Title: Metabolite levels in wild-type and gem1-deletion Saccharomyces cerevisiae treated with rapamycin or concanamycin A in YPAD

Budding yeast cells, wild-type or lacking GEM1, were grown in rich YPAD medium and treated with DMSO as a solvent control, with the V-ATPase inhibitor concanamycin A, or with the TORC1 inhibitor rapamycin, and polar metabolites were measured by GC-MS. Gem1 is the yeast Miro-family mitochondrial GTPase needed to form mitochondrial-derived compartments (MDCs), structures that bud from mitochondria and remove SLC25 nutrient carriers when amino acids are in excess. Concanamycin A stops the vacuole from acidifying, so it can no longer store amino acids. Rapamycin mimics nutrient starvation and switches on autophagy.

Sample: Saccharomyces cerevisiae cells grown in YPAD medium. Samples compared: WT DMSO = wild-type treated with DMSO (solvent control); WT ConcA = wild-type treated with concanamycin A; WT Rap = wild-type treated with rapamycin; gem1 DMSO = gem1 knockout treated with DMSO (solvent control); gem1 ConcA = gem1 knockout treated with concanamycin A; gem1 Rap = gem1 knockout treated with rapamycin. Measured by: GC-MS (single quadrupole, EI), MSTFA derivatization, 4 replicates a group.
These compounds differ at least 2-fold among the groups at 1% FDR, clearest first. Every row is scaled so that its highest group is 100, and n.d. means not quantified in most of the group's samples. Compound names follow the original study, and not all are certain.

Name	WT DMSO	WT ConcA	WT Rap	gem1 DMSO	gem1 ConcA	gem1 Rap
Citric acid	10	<1	100	10	8	77
Isocitric acid	12	1	100	12	8	91
Ornithine	9	<1	100	10	3	84
Inosine	4	7	100	5	6	75
Galactose	43	3	100	51	17	98
Pyroglutamic acid	12	20	100	9	18	94
Alanine	22	12	82	22	26	100
Asparagine	7	6	100	9	9	55
Lysine	71	7	99	77	42	100
Hypoxanthine	17	5	100	15	11	60
cis-Aconitic acid	7	3	100	8	3	83
Urea	73	22	9	90	100	42
Serine	84	34	15	80	100	53
Succinic acid	100	85	12	28	24	12
N-Acetyllysine	37	3	90	67	11	100
Tyrosine	23	13	83	24	16	100
Leucine	39	23	78	29	36	100
Isoleucine	39	26	92	25	33	100
Phenylalanine	46	22	81	38	32	100
Threitol	17	100	15	21	78	15
Methionine	29	18	100	26	42	63
Pyruvic acid	36	23	96	42	33	100
Sorbitol	14	100	23	17	94	20
Malic acid	55	100	31	75	83	31
2-Hydroxyglutaric acid	100	91	41	69	45	22
Valine	51	34	100	34	34	95
Ribitol	22	100	40	33	99	33
Adenine	21	100	57	22	85	68
Putrescine	18	34	71	26	58	100
Pyrophosphate	70	10	81	89	55	100
Methyl beta-D-galactopyranoside	36	18	85	77	37	100
Phosphoenolpyruvic acid	95	15	100	83	19	83
Glycerol	39	100	39	42	72	39
Fumaric acid	68	100	41	93	96	39
Cellobiose	21	100	21	25	78	38
Aspartic acid	38	46	100	40	89	98
Azelaic acid	100	17	71	53	19	57
1,6-Anhydroglucose	35	100	81	36	81	86
Guanine	100	22	80	86	34	69
Glycine	100	72	42	72	82	80
Glutathione	31	63	34	90	100	34
2-Glycerophosphoric acid	46	44	46	78	100	46
Glycerol 3-phosphate	50	50	43	84	100	54
Gulonic acid gamma-lactone	36	33	100	49	49	92
Orotic acid	49	46	44	80	100	45
Thymine	53	62	94	38	100	80
Sedoheptulose 7-phosphate	56	44	63	100	67	59
Ribose 5-phosphate	100	96	51	57	63	41
AMP	91	96	67	75	100	48

Citric, isocitric and cis-aconitic acids and ornithine are highest with rapamycin in both strains and lowest with concanamycin A; inosine is also highest with rapamycin. Leucine, isoleucine, tyrosine and phenylalanine peak in rapamycin-treated gem1 cells, and valine in rapamycin-treated wild-type cells. Urea and serine fall with rapamycin in wild-type cells much more than in the gem1 mutant.